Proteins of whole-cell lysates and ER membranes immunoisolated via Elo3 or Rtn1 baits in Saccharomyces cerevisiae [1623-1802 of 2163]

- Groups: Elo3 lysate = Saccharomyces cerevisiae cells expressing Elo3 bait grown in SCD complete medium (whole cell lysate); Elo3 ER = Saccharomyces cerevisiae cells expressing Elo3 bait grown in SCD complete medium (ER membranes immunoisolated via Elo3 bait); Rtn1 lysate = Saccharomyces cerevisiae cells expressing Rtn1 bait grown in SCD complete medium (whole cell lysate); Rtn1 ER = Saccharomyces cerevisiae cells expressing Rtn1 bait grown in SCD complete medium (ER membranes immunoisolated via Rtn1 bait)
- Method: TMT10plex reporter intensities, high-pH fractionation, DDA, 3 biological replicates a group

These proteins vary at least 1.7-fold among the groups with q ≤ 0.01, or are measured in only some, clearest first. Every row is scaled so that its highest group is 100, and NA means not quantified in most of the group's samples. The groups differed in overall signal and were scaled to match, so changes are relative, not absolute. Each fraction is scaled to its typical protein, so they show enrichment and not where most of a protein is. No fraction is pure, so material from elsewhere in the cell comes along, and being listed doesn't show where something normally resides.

- YPR172W (Pyridoxamine 5'-phosphate oxidase homolog) [Q06608] | Elo3 lysate = 100, Elo3 ER = 38, Rtn1 lysate = 96, Rtn1 ER = 42
- MRPL17 (Large ribosomal subunit protein mL46) [P36528] | Elo3 lysate = 98, Elo3 ER = 50, Rtn1 lysate = 100, Rtn1 ER = 43
- CMK1 (Calcium/calmodulin-dependent protein kinase I) [P27466] | Elo3 lysate = 100, Elo3 ER = 34, Rtn1 lysate = 96, Rtn1 ER = 41
- COX4 (Cytochrome c oxidase subunit 4, mitochondrial) [P04037] | Elo3 lysate = 49, Elo3 ER = 100, Rtn1 lysate = 44, Rtn1 ER = 85
- ARH1 (Probable NADPH:adrenodoxin oxidoreductase, mitochondrial) [P48360] | Elo3 lysate = 100, Elo3 ER = 40, Rtn1 lysate = 98, Rtn1 ER = 46
- BUR6 (Negative cofactor 2 complex subunit alpha) [P40096] | Elo3 lysate = 100, Elo3 ER = 39, Rtn1 lysate = 100, Rtn1 ER = 34
- GRH1 (GRASP65 homolog protein 1) [Q04410] | Elo3 lysate = 100, Elo3 ER = 32, Rtn1 lysate = 100, Rtn1 ER = 37
- NOP7 (Pescadillo homolog) [P53261] | Elo3 lysate = 100, Elo3 ER = 41, Rtn1 lysate = 99, Rtn1 ER = 49
- PEP3 (Vacuolar membrane protein PEP3) [P27801] | Elo3 lysate = 38, Elo3 ER = 100, Rtn1 lysate = 40, Rtn1 ER = 93
- BET2 (Geranylgeranyl transferase type-2 subunit beta) [P20133] | Elo3 lysate = 100, Elo3 ER = 38, Rtn1 lysate = 93, Rtn1 ER = 44
- YOR131C (Uncharacterized hydrolase YOR131C) [Q12486] | Elo3 lysate = 40, Elo3 ER = 86, Rtn1 lysate = 39, Rtn1 ER = 100
- TSL1 (Trehalose synthase complex regulatory subunit TSL1) [P38427] | Elo3 lysate = 100, Elo3 ER = 43, Rtn1 lysate = 87, Rtn1 ER = 43
- SDH1 (Succinate dehydrogenase [ubiquinone] flavoprotein subunit, mitochondrial) [Q00711] | Elo3 lysate = 42, Elo3 ER = 100, Rtn1 lysate = 38, Rtn1 ER = 90
- NUP60 (Nucleoporin NUP60) [P39705] | Elo3 lysate = 90, Elo3 ER = 43, Rtn1 lysate = 100, Rtn1 ER = 45
- PRR1 (Serine/threonine-protein kinase PRR1) [P28708] | Elo3 lysate = 45, Elo3 ER = 100, Rtn1 lysate = 46, Rtn1 ER = 93
- RSM23 (Small ribosomal subunit protein mS29) [Q01163] | Elo3 lysate = 100, Elo3 ER = 42, Rtn1 lysate = 96, Rtn1 ER = 46
- PTC2 (Protein phosphatase 2C homolog 2) [P39966] | Elo3 lysate = 99, Elo3 ER = 36, Rtn1 lysate = 100, Rtn1 ER = 45
- AAT1 (Aspartate aminotransferase, mitochondrial) [Q01802] | Elo3 lysate = 45, Elo3 ER = 100, Rtn1 lysate = 47, Rtn1 ER = 97
- FAA4 (Long-chain-fatty-acid--CoA ligase 4) [P47912] | Elo3 lysate = 42, Elo3 ER = 96, Rtn1 lysate = 43, Rtn1 ER = 100
- TPA1 (Prolyl 3,4-dihydroxylase TPA1) [P40032] | Elo3 lysate = 90, Elo3 ER = 40, Rtn1 lysate = 100, Rtn1 ER = 41
- TPM2 (Tropomyosin-2) [P40414] | Elo3 lysate = 100, Elo3 ER = 39, Rtn1 lysate = 87, Rtn1 ER = 29
- YFR006W (Uncharacterized peptidase YFR006W) [P43590] | Elo3 lysate = 42, Elo3 ER = 100, Rtn1 lysate = 41, Rtn1 ER = 98
- CEX1 (Cytoplasmic export protein 1) [Q12453] | Elo3 lysate = 46, Elo3 ER = 94, Rtn1 lysate = 45, Rtn1 ER = 100
- PRO3 (Pyrroline-5-carboxylate reductase) [P32263] | Elo3 lysate = 100, Elo3 ER = 41, Rtn1 lysate = 95, Rtn1 ER = 49
- AIM2 (Protein AIM2) [P39721] | Elo3 lysate = 98, Elo3 ER = 40, Rtn1 lysate = 100, Rtn1 ER = 38
- DOP1 (Protein DOP1) [Q03921] | Elo3 lysate = 38, Elo3 ER = 100, Rtn1 lysate = 38, Rtn1 ER = 98
- SCY1 (Protein kinase-like protein SCY1) [P53009] | Elo3 lysate = 45, Elo3 ER = 100, Rtn1 lysate = 45, Rtn1 ER = 98
- RPN8 (26S proteasome regulatory subunit RPN8) [Q08723] | Elo3 lysate = 97, Elo3 ER = 51, Rtn1 lysate = 100, Rtn1 ER = 42
- IRC25 (Proteasome chaperone 3) [Q07951] | Elo3 lysate = 100, Elo3 ER = 42, Rtn1 lysate = 100, Rtn1 ER = 50
- BUD6 (Bud site selection protein 6) [P41697] | Elo3 lysate = 43, Elo3 ER = 98, Rtn1 lysate = 44, Rtn1 ER = 100
- HEM4 (Uroporphyrinogen-III synthase) [P06174] | Elo3 lysate = 99, Elo3 ER = 39, Rtn1 lysate = 100, Rtn1 ER = 34
- ACF2 (Glucan endo-1,3-beta-D-glucosidase 2) [Q12168] | Elo3 lysate = 97, Elo3 ER = 40, Rtn1 lysate = 100, Rtn1 ER = 42
- HIR3 (Histone transcription regulator 3) [P47171] | Elo3 lysate = 44, Elo3 ER = 100, Rtn1 lysate = 51, Rtn1 ER = 96
- ARP6 (Actin-like protein ARP6) [Q12509] | Elo3 lysate = 100, Elo3 ER = 40, Rtn1 lysate = 97, Rtn1 ER = 42
- RUD3 (GRIP domain-containing protein RUD3) [Q12234] | Elo3 lysate = 96, Elo3 ER = 37, Rtn1 lysate = 100, Rtn1 ER = 34
- KRE28 (Outer kinetochore KNL1 complex subunit KRE28) [Q04431] | Elo3 lysate = 44, Elo3 ER = 100, Rtn1 lysate = 43, Rtn1 ER = 93
- CPR1 (Peptidyl-prolyl cis-trans isomerase) [P14832] | Elo3 lysate = 100, Elo3 ER = 29, Rtn1 lysate = 82, Rtn1 ER = 40
- BNA3 (Probable kynurenine--oxoglutarate transaminase BNA3) [P47039] | Elo3 lysate = 100, Elo3 ER = 39, Rtn1 lysate = 93, Rtn1 ER = 37
- SUI3 (Eukaryotic translation initiation factor 2 subunit beta) [P09064] | Elo3 lysate = 97, Elo3 ER = 43, Rtn1 lysate = 100, Rtn1 ER = 45
- SAM37 (Sorting assembly machinery 37 kDa subunit) [P50110] | Elo3 lysate = 39, Elo3 ER = 100, Rtn1 lysate = 39, Rtn1 ER = 100
- SPC110 (Spindle pole body component 110) [P32380] | Elo3 lysate = 99, Elo3 ER = 47, Rtn1 lysate = 100, Rtn1 ER = 45
- RMD9 (RNA-binding protein RMD9, mitochondrial) [P53140] | Elo3 lysate = 95, Elo3 ER = 35, Rtn1 lysate = 100, Rtn1 ER = 35
- NMD2 (Nonsense-mediated mRNA decay protein 2) [P38798] | Elo3 lysate = 43, Elo3 ER = 96, Rtn1 lysate = 47, Rtn1 ER = 100
- STO1 (Nuclear cap-binding protein complex subunit 1) [P34160] | Elo3 lysate = 100, Elo3 ER = 47, Rtn1 lysate = 100, Rtn1 ER = 39
- ATP17 (ATP synthase subunit f, mitochondrial) [Q06405] | Elo3 lysate = 29, Elo3 ER = 100, Rtn1 lysate = 28, Rtn1 ER = 72
- LEU9 (2-isopropylmalate synthase 2, mitochondrial) [Q12166] | Elo3 lysate = 100, Elo3 ER = 44, Rtn1 lysate = 96, Rtn1 ER = 54
- SMD1 (Small nuclear ribonucleoprotein Sm D1) [Q02260] | Elo3 lysate = 99, Elo3 ER = 35, Rtn1 lysate = 100, Rtn1 ER = 45
- SPC42 (Spindle pole body component SPC42) [P36094] | Elo3 lysate = 100, Elo3 ER = 38, Rtn1 lysate = 93, Rtn1 ER = 44
- SAD1 (Pre-mRNA-splicing factor SAD1) [P43589] | Elo3 lysate = 94, Elo3 ER = 43, Rtn1 lysate = 100, Rtn1 ER = 45
- NUP57 (Nucleoporin NUP57) [P48837] | Elo3 lysate = 100, Elo3 ER = 54, Rtn1 lysate = 99, Rtn1 ER = 43
- RAI1 (Decapping nuclease RAI1) [P53063] | Elo3 lysate = 100, Elo3 ER = 39, Rtn1 lysate = 98, Rtn1 ER = 36
- SKP2 (F-box protein SKP2) [P42843] | Elo3 lysate = 100, Elo3 ER = 48, Rtn1 lysate = 94, Rtn1 ER = 41
- PFK1 (ATP-dependent 6-phosphofructokinase subunit alpha) [P16861] | Elo3 lysate = 100, Elo3 ER = 36, Rtn1 lysate = 95, Rtn1 ER = 48
- COG6 (Conserved oligomeric Golgi complex subunit 6) [P53959] | Elo3 lysate = 47, Elo3 ER = 100, Rtn1 lysate = 48, Rtn1 ER = 95
- FAP7 (Adenylate kinase isoenzyme 6 homolog FAP7) [Q12055] | Elo3 lysate = 100, Elo3 ER = 40, Rtn1 lysate = 82, Rtn1 ER = 48
- MET5 (Sulfite reductase [NADPH] subunit beta) [P47169] | Elo3 lysate = 100, Elo3 ER = 39, Rtn1 lysate = 96, Rtn1 ER = 38
- ELP3 (Elongator complex protein 3) [Q02908] | Elo3 lysate = 99, Elo3 ER = 44, Rtn1 lysate = 100, Rtn1 ER = 51
- AIR1 (Protein AIR1) [P40507] | Elo3 lysate = 95, Elo3 ER = 49, Rtn1 lysate = 100, Rtn1 ER = 39
- EFR3 (Protein EFR3) [Q03653] | Elo3 lysate = 44, Elo3 ER = 97, Rtn1 lysate = 43, Rtn1 ER = 100
- TFG2 (Transcription initiation factor IIF subunit beta) [P41896] | Elo3 lysate = 100, Elo3 ER = 39, Rtn1 lysate = 99, Rtn1 ER = 49
- YGR250C (Uncharacterized RNA-binding protein YGR250C) [P53316] | Elo3 lysate = 95, Elo3 ER = 47, Rtn1 lysate = 100, Rtn1 ER = 46
- INM1 (Inositol monophosphatase 1) [P38710] | Elo3 lysate = 93, Elo3 ER = 30, Rtn1 lysate = 100, Rtn1 ER = 31
- HEL2 (E3 ubiquitin-protein ligase HEL2) [Q05580] | Elo3 lysate = 98, Elo3 ER = 47, Rtn1 lysate = 100, Rtn1 ER = 45
- MTD1 (Methylenetetrahydrofolate dehydrogenase [NAD(+)]) [Q02046] | Elo3 lysate = 98, Elo3 ER = 38, Rtn1 lysate = 100, Rtn1 ER = 43
- RIP1 (Cytochrome b-c1 complex subunit Rieske, mitochondrial) [P08067] | Elo3 lysate = 41, Elo3 ER = 100, Rtn1 lysate = 38, Rtn1 ER = 73
- UTP21 (U3 small nucleolar RNA-associated protein 21) [Q06078] | Elo3 lysate = 100, Elo3 ER = 56, Rtn1 lysate = 100, Rtn1 ER = 47
- SSQ1 (Iron-sulfur cluster biogenesis chaperone, mitochondrial) [Q05931] | Elo3 lysate = 100, Elo3 ER = 46, Rtn1 lysate = 100, Rtn1 ER = 51
- DBF20 (Serine/threonine-protein kinase DBF20) [P32328] | Elo3 lysate = 43, Elo3 ER = 93, Rtn1 lysate = 43, Rtn1 ER = 100
- EXO70 (Exocyst complex component EXO70) [P19658] | Elo3 lysate = 42, Elo3 ER = 99, Rtn1 lysate = 43, Rtn1 ER = 100
- RPL2A (Large ribosomal subunit protein uL2A) [P0CX45] | Elo3 lysate = 42, Elo3 ER = 89, Rtn1 lysate = 40, Rtn1 ER = 100
- HMF1 (Protein HMF1) [P40037] | Elo3 lysate = 96, Elo3 ER = 43, Rtn1 lysate = 100, Rtn1 ER = 41
- PBA1 (Proteasome chaperone 1) [Q05778] | Elo3 lysate = 99, Elo3 ER = 46, Rtn1 lysate = 100, Rtn1 ER = 54
- YGR130C (Uncharacterized protein YGR130C) [P53278] | Elo3 lysate = 100, Elo3 ER = 42, Rtn1 lysate = 92, Rtn1 ER = 44
- PRE10 (Probable proteasome subunit alpha type-7) [P21242] | Elo3 lysate = 96, Elo3 ER = 48, Rtn1 lysate = 100, Rtn1 ER = 41
- MTC5 (Maintenance of telomere capping protein 5) [Q03897] | Elo3 lysate = 47, Elo3 ER = 100, Rtn1 lysate = 49, Rtn1 ER = 98
- GAD1 (Glutamate decarboxylase) [Q04792] | Elo3 lysate = 100, Elo3 ER = 42, Rtn1 lysate = 87, Rtn1 ER = 38
- NOP53 (Ribosome biogenesis protein NOP53) [Q12080] | Elo3 lysate = 93, Elo3 ER = 38, Rtn1 lysate = 100, Rtn1 ER = 39
- SIL1 (Nucleotide exchange factor SIL1) [Q08199] | Elo3 lysate = 41, Elo3 ER = 100, Rtn1 lysate = 41, Rtn1 ER = 95
- SEC14 (SEC14 cytosolic factor) [P24280] | Elo3 lysate = 100, Elo3 ER = 33, Rtn1 lysate = 95, Rtn1 ER = 42
- RPS9B (Small ribosomal subunit protein uS4B) [P05755] | Elo3 lysate = 100, Elo3 ER = 27, Rtn1 lysate = 86, Rtn1 ER = 38
- IVY1 (Protein IVY1) [Q04934] | Elo3 lysate = 100, Elo3 ER = 43, Rtn1 lysate = 88, Rtn1 ER = 49
- NUP1 (Nucleoporin NUP1) [P20676] | Elo3 lysate = 94, Elo3 ER = 46, Rtn1 lysate = 100, Rtn1 ER = 44
- VPS13 (Intermembrane lipid transfer protein VPS13) [Q07878] | Elo3 lysate = 44, Elo3 ER = 100, Rtn1 lysate = 45, Rtn1 ER = 100
- TRS130 (Trafficking protein particle complex II-specific subunit 130) [Q03660] | Elo3 lysate = 42, Elo3 ER = 100, Rtn1 lysate = 42, Rtn1 ER = 98
- NQM1 (Transaldolase NQM1) [P53228] | Elo3 lysate = 100, Elo3 ER = 42, Rtn1 lysate = 99, Rtn1 ER = 46
- TSR4 (20S rRNA accumulation protein 4) [P25040] | Elo3 lysate = 97, Elo3 ER = 30, Rtn1 lysate = 100, Rtn1 ER = 38
- POP1 (Ribonucleases P/MRP protein subunit POP1) [P41812] | Elo3 lysate = 40, Elo3 ER = 99, Rtn1 lysate = 46, Rtn1 ER = 100
- APL1 (AP-2 complex subunit beta) [P27351] | Elo3 lysate = 45, Elo3 ER = 100, Rtn1 lysate = 54, Rtn1 ER = 95
- RPS5 (Small ribosomal subunit protein uS7) [P26783] | Elo3 lysate = 37, Elo3 ER = 92, Rtn1 lysate = 36, Rtn1 ER = 100
- RIB2 (Bifunctional protein RIB2) [Q12362] | Elo3 lysate = 90, Elo3 ER = 52, Rtn1 lysate = 100, Rtn1 ER = 41
- INP53 (Polyphosphatidylinositol phosphatase INP53) [Q12271] | Elo3 lysate = 98, Elo3 ER = 44, Rtn1 lysate = 100, Rtn1 ER = 53
- FAS1 (Fatty acid synthase subunit beta) [P07149] | Elo3 lysate = 100, Elo3 ER = 47, Rtn1 lysate = 97, Rtn1 ER = 48
- ATG1 (Serine/threonine-protein kinase ATG1) [P53104] | Elo3 lysate = 45, Elo3 ER = 86, Rtn1 lysate = 46, Rtn1 ER = 100
- TUP1 (General transcriptional corepressor TUP1) [P16649] | Elo3 lysate = 100, Elo3 ER = 41, Rtn1 lysate = 94, Rtn1 ER = 52
- RPL4A (Large ribosomal subunit protein uL4A) [P10664] | Elo3 lysate = 100, Elo3 ER = 33, Rtn1 lysate = 84, Rtn1 ER = 47
- JIP5 (WD repeat-containing protein JIP5) [Q06214] | Elo3 lysate = 93, Elo3 ER = 53, Rtn1 lysate = 100, Rtn1 ER = 41
- LRS4 (Monopolin complex subunit LRS4) [Q04087] | Elo3 lysate = 96, Elo3 ER = 59, Rtn1 lysate = 100, Rtn1 ER = 44
- SPT2 (Protein SPT2) [P06843] | Elo3 lysate = 99, Elo3 ER = 44, Rtn1 lysate = 100, Rtn1 ER = 43
- MGS1 (DNA-dependent ATPase MGS1) [P40151] | Elo3 lysate = 41, Elo3 ER = 100, Rtn1 lysate = 42, Rtn1 ER = 98
- PDI1 (Protein disulfide-isomerase) [P17967] | Elo3 lysate = 100, Elo3 ER = 45, Rtn1 lysate = 92, Rtn1 ER = 38
- HEK2 (Heterogeneous nuclear rnp K-like protein 2) [P38199] | Elo3 lysate = 96, Elo3 ER = 37, Rtn1 lysate = 100, Rtn1 ER = 38
- STE23 (A-factor-processing enzyme) [Q06010] | Elo3 lysate = 96, Elo3 ER = 50, Rtn1 lysate = 100, Rtn1 ER = 47
- NUP49 (Nucleoporin NUP49/NSP49) [Q02199] | Elo3 lysate = 90, Elo3 ER = 54, Rtn1 lysate = 100, Rtn1 ER = 38
- DBP10 (ATP-dependent RNA helicase DBP10) [Q12389] | Elo3 lysate = 93, Elo3 ER = 46, Rtn1 lysate = 100, Rtn1 ER = 46
- ZTA1 (Probable quinone oxidoreductase) [P38230] | Elo3 lysate = 100, Elo3 ER = 45, Rtn1 lysate = 99, Rtn1 ER = 46
- LAA1 (AP-1 accessory protein LAA1) [P39526] | Elo3 lysate = 46, Elo3 ER = 100, Rtn1 lysate = 46, Rtn1 ER = 99
- RQC2 (Ribosome quality control complex subunit 2) [Q12532] | Elo3 lysate = 99, Elo3 ER = 45, Rtn1 lysate = 100, Rtn1 ER = 42
- SDH2 (Succinate dehydrogenase [ubiquinone] iron-sulfur subunit, mitochondrial) [P21801] | Elo3 lysate = 40, Elo3 ER = 100, Rtn1 lysate = 38, Rtn1 ER = 71
- SEC23 (Protein transport protein SEC23) [P15303] | Elo3 lysate = 98, Elo3 ER = 44, Rtn1 lysate = 100, Rtn1 ER = 52
- HBT1 (Protein HBT1) [Q07653] | Elo3 lysate = 100, Elo3 ER = 37, Rtn1 lysate = 86, Rtn1 ER = 41
- RPC34 (DNA-directed RNA polymerase III subunit RPC6) [P32910] | Elo3 lysate = 92, Elo3 ER = 47, Rtn1 lysate = 100, Rtn1 ER = 41
- APE4 (Aspartyl aminopeptidase 4) [P38821] | Elo3 lysate = 100, Elo3 ER = 36, Rtn1 lysate = 94, Rtn1 ER = 47
- RDS2 (Regulator of drug sensitivity 2) [P19541] | Elo3 lysate = 45, Elo3 ER = 84, Rtn1 lysate = 47, Rtn1 ER = 100
- STE4 (Guanine nucleotide-binding protein subunit beta) [P18851] | Elo3 lysate = 34, Elo3 ER = 100, Rtn1 lysate = 34, Rtn1 ER = 97
- LSB1 (LAS seventeen-binding protein 1) [P53281] | Elo3 lysate = 36, Elo3 ER = 78, Rtn1 lysate = 33, Rtn1 ER = 100
- PSK1 (Serine/threonine-protein kinase PSK1) [P31374] | Elo3 lysate = 45, Elo3 ER = 88, Rtn1 lysate = 45, Rtn1 ER = 100
- CAF40 (Protein CAF40) [P53829] | Elo3 lysate = 46, Elo3 ER = 100, Rtn1 lysate = 47, Rtn1 ER = 96
- CYM1 (Presequence protease, mitochondrial) [P32898] | Elo3 lysate = 100, Elo3 ER = 46, Rtn1 lysate = 99, Rtn1 ER = 51
- CIR2 (Probable electron transfer flavoprotein-ubiquinone oxidoreductase, mitochondrial) [Q08822] | Elo3 lysate = 100, Elo3 ER = 46, Rtn1 lysate = 99, Rtn1 ER = 46
- PSK2 (Serine/threonine-protein kinase PSK2) [Q08217] | Elo3 lysate = 46, Elo3 ER = 87, Rtn1 lysate = 49, Rtn1 ER = 100
- STE5 (Protein STE5) [P32917] | Elo3 lysate = 48, Elo3 ER = 98, Rtn1 lysate = 47, Rtn1 ER = 100
- QNS1 (Glutamine-dependent NAD(+) synthetase) [P38795] | Elo3 lysate = 92, Elo3 ER = 46, Rtn1 lysate = 100, Rtn1 ER = 44
- SRY1 (L-threo-3-hydroxyaspartate ammonia-lyase) [P36007] | Elo3 lysate = 40, Elo3 ER = 95, Rtn1 lysate = 39, Rtn1 ER = 100
- EFT1 (Elongation factor 2) [P32324] | Elo3 lysate = 100, Elo3 ER = 43, Rtn1 lysate = 96, Rtn1 ER = 41
- COX6 (Cytochrome c oxidase subunit 6, mitochondrial) [P00427] | Elo3 lysate = 35, Elo3 ER = 100, Rtn1 lysate = 28, Rtn1 ER = 81
- COX5A (Cytochrome c oxidase subunit 5A, mitochondrial) [P00424] | Elo3 lysate = 33, Elo3 ER = 100, Rtn1 lysate = 32, Rtn1 ER = 74
- IRC5 (Uncharacterized ATP-dependent helicase IRC5) [P43610] | Elo3 lysate = 47, Elo3 ER = 89, Rtn1 lysate = 52, Rtn1 ER = 100
- URB1 (Nucleolar pre-ribosomal-associated protein 1) [P34241] | Elo3 lysate = 47, Elo3 ER = 100, Rtn1 lysate = 51, Rtn1 ER = 99
- LAA2 (Clathrin adapter accessory protein LAA2) [P32788] | Elo3 lysate = 100, Elo3 ER = 46, Rtn1 lysate = 100, Rtn1 ER = 44
- TOM5 (Mitochondrial import receptor subunit TOM5) [P80967] | Elo3 lysate = 36, Elo3 ER = 99, Rtn1 lysate = 41, Rtn1 ER = 100
- PRE1 (Proteasome subunit beta type-4) [P22141] | Elo3 lysate = 100, Elo3 ER = 41, Rtn1 lysate = 88, Rtn1 ER = 50
- LEU4 (2-isopropylmalate synthase) [P06208] | Elo3 lysate = 100, Elo3 ER = 46, Rtn1 lysate = 93, Rtn1 ER = 50
- UTP22 (U3 small nucleolar RNA-associated protein 22) [P53254] | Elo3 lysate = 100, Elo3 ER = 51, Rtn1 lysate = 98, Rtn1 ER = 49
- PRP43 (Pre-mRNA-splicing factor ATP-dependent RNA helicase PRP43) [P53131] | Elo3 lysate = 97, Elo3 ER = 46, Rtn1 lysate = 100, Rtn1 ER = 52
- ROD1 (Protein ROD1) [Q02805] | Elo3 lysate = 48, Elo3 ER = 98, Rtn1 lysate = 49, Rtn1 ER = 100
- GDB1 (Glycogen debranching enzyme) [Q06625] | Elo3 lysate = 100, Elo3 ER = 49, Rtn1 lysate = 87, Rtn1 ER = 41
- CAM1 (Elongation factor 1-gamma 1) [P29547] | Elo3 lysate = 100, Elo3 ER = 49, Rtn1 lysate = 93, Rtn1 ER = 44
- MGM101 (Mitochondrial genome maintenance protein MGM101) [P32787] | Elo3 lysate = 100, Elo3 ER = 40, Rtn1 lysate = 94, Rtn1 ER = 49
- YAP3 (AP-1-like transcription factor YAP3) [P38749] | Elo3 lysate = 100, Elo3 ER = 43, Rtn1 lysate = 94, Rtn1 ER = 47
- IES3 (Ino eighty subunit 3) [Q12345] | Elo3 lysate = 100, Elo3 ER = 51, Rtn1 lysate = 100, Rtn1 ER = 43
- PAF1 (RNA polymerase II-associated protein 1) [P38351] | Elo3 lysate = 100, Elo3 ER = 45, Rtn1 lysate = 95, Rtn1 ER = 44
- HSP104 (Heat shock protein 104) [P31539] | Elo3 lysate = 100, Elo3 ER = 42, Rtn1 lysate = 95, Rtn1 ER = 44
- GCD11 (Eukaryotic translation initiation factor 2 subunit gamma) [P32481] | Elo3 lysate = 100, Elo3 ER = 41, Rtn1 lysate = 97, Rtn1 ER = 41
- RPO41 (DNA-directed RNA polymerase, mitochondrial) [P13433] | Elo3 lysate = 49, Elo3 ER = 97, Rtn1 lysate = 51, Rtn1 ER = 100
- KIN4 (Serine/threonine-protein kinase KIN4) [Q01919] | Elo3 lysate = 48, Elo3 ER = 100, Rtn1 lysate = 50, Rtn1 ER = 96
- UGA1 (4-aminobutyrate aminotransferase) [P17649] | Elo3 lysate = 100, Elo3 ER = 38, Rtn1 lysate = 83, Rtn1 ER = 48
- PMU1 (Probable phosphoglycerate mutase PMU1) [P36069] | Elo3 lysate = 100, Elo3 ER = 38, Rtn1 lysate = 96, Rtn1 ER = 51
- FMP40 (Protein adenylyltransferase SelO, mitochondrial) [Q08968] | Elo3 lysate = 94, Elo3 ER = 39, Rtn1 lysate = 100, Rtn1 ER = 37
- AAT2 (Aspartate aminotransferase, cytoplasmic) [P23542] | Elo3 lysate = 100, Elo3 ER = 45, Rtn1 lysate = 92, Rtn1 ER = 43
- BSP1 (F-actin capping regulator BSP1) [Q06604] | Elo3 lysate = 99, Elo3 ER = 51, Rtn1 lysate = 100, Rtn1 ER = 47
- LDH1 (Lipid droplet hydrolase 1) [P38139] | Elo3 lysate = 41, Elo3 ER = 100, Rtn1 lysate = 39, Rtn1 ER = 100
- ROM2 (RHO1 GDP-GTP exchange protein 2) [P51862] | Elo3 lysate = 48, Elo3 ER = 100, Rtn1 lysate = 47, Rtn1 ER = 85
- TAF2 (Transcription initiation factor TFIID subunit 2) [P23255] | Elo3 lysate = 50, Elo3 ER = 100, Rtn1 lysate = 55, Rtn1 ER = 96
- ESC1 (Silent chromatin protein ESC1) [Q03661] | Elo3 lysate = 99, Elo3 ER = 44, Rtn1 lysate = 100, Rtn1 ER = 51
- RPN6 (26S proteasome regulatory subunit RPN6) [Q12377] | Elo3 lysate = 100, Elo3 ER = 57, Rtn1 lysate = 94, Rtn1 ER = 50
- TMA108 (Protein TMA108) [P40462] | Elo3 lysate = 100, Elo3 ER = 43, Rtn1 lysate = 99, Rtn1 ER = 49
- PPZ2 (Serine/threonine-protein phosphatase PP-Z2) [P33329] | Elo3 lysate = 48, Elo3 ER = 95, Rtn1 lysate = 48, Rtn1 ER = 100
- HCA4 (ATP-dependent RNA helicase HCA4) [P20448] | Elo3 lysate = 91, Elo3 ER = 50, Rtn1 lysate = 100, Rtn1 ER = 53
- MTC1 (Maintenance of telomere capping protein 1) [P47018] | Elo3 lysate = 99, Elo3 ER = 44, Rtn1 lysate = 100, Rtn1 ER = 47
- NOP6 (Nucleolar protein 6) [Q07623] | Elo3 lysate = 94, Elo3 ER = 43, Rtn1 lysate = 100, Rtn1 ER = 50
- NMA1 (Nicotinamide/nicotinic acid mononucleotide adenylyltransferase 1) [Q06178] | Elo3 lysate = 95, Elo3 ER = 51, Rtn1 lysate = 100, Rtn1 ER = 56
- ARF2 (ADP-ribosylation factor 2) [P19146] | Elo3 lysate = 51, Elo3 ER = 84, Rtn1 lysate = 43, Rtn1 ER = 100
- MMF1 (Protein MMF1, mitochondrial) [P40185] | Elo3 lysate = 100, Elo3 ER = 55, Rtn1 lysate = 84, Rtn1 ER = 41
- RPN1 (26S proteasome regulatory subunit RPN1) [P38764] | Elo3 lysate = 99, Elo3 ER = 52, Rtn1 lysate = 100, Rtn1 ER = 46
- ECM5 (Protein ECM5) [Q03214] | Elo3 lysate = 47, Elo3 ER = 100, Rtn1 lysate = 45, Rtn1 ER = 93
- ACK1 (Activator of C kinase protein 1) [Q07622] | Elo3 lysate = 50, Elo3 ER = 100, Rtn1 lysate = 51, Rtn1 ER = 95
- SMT3 (Ubiquitin-like protein SMT3) [Q12306] | Elo3 lysate = 100, Elo3 ER = 48, Rtn1 lysate = 89, Rtn1 ER = 45
- LYS12 (Homoisocitrate dehydrogenase, mitochondrial) [P40495] | Elo3 lysate = 51, Elo3 ER = 90, Rtn1 lysate = 47, Rtn1 ER = 100
- GIM5 (Prefoldin subunit 5) [Q04493] | Elo3 lysate = 100, Elo3 ER = 43, Rtn1 lysate = 99, Rtn1 ER = 34
- DST1 (Transcription elongation factor S-II) [P07273] | Elo3 lysate = 96, Elo3 ER = 49, Rtn1 lysate = 100, Rtn1 ER = 50
- UTP5 (U3 small nucleolar RNA-associated protein 5) [Q04177] | Elo3 lysate = 96, Elo3 ER = 54, Rtn1 lysate = 100, Rtn1 ER = 50
- FPK1 (Flippase kinase 1) [P53739] | Elo3 lysate = 52, Elo3 ER = 97, Rtn1 lysate = 51, Rtn1 ER = 100
- CDC55 (Protein phosphatase PP2A regulatory subunit B) [Q00362] | Elo3 lysate = 100, Elo3 ER = 44, Rtn1 lysate = 99, Rtn1 ER = 63
- HAA1 (Transcriptional activator HAA1) [Q12753] | Elo3 lysate = 93, Elo3 ER = 48, Rtn1 lysate = 100, Rtn1 ER = 47
- STU2 (Protein STU2) [P46675] | Elo3 lysate = 50, Elo3 ER = 100, Rtn1 lysate = 49, Rtn1 ER = 97
- APD1 (Actin patches distal protein 1) [P38281] | Elo3 lysate = 100, Elo3 ER = 46, Rtn1 lysate = 95, Rtn1 ER = 44
- MAP2 (Methionine aminopeptidase 2) [P38174] | Elo3 lysate = 100, Elo3 ER = 48, Rtn1 lysate = 93, Rtn1 ER = 51
- CAP2 (F-actin-capping protein subunit beta) [P13517] | Elo3 lysate = 100, Elo3 ER = 74, Rtn1 lysate = 97, Rtn1 ER = 39
- NGL2 (RNA exonuclease NGL2) [Q03264] | Elo3 lysate = 100, Elo3 ER = 43, Rtn1 lysate = 100, Rtn1 ER = 55
- SYH1 (SMY2 homolog 2) [Q02875] | Elo3 lysate = 99, Elo3 ER = 52, Rtn1 lysate = 100, Rtn1 ER = 61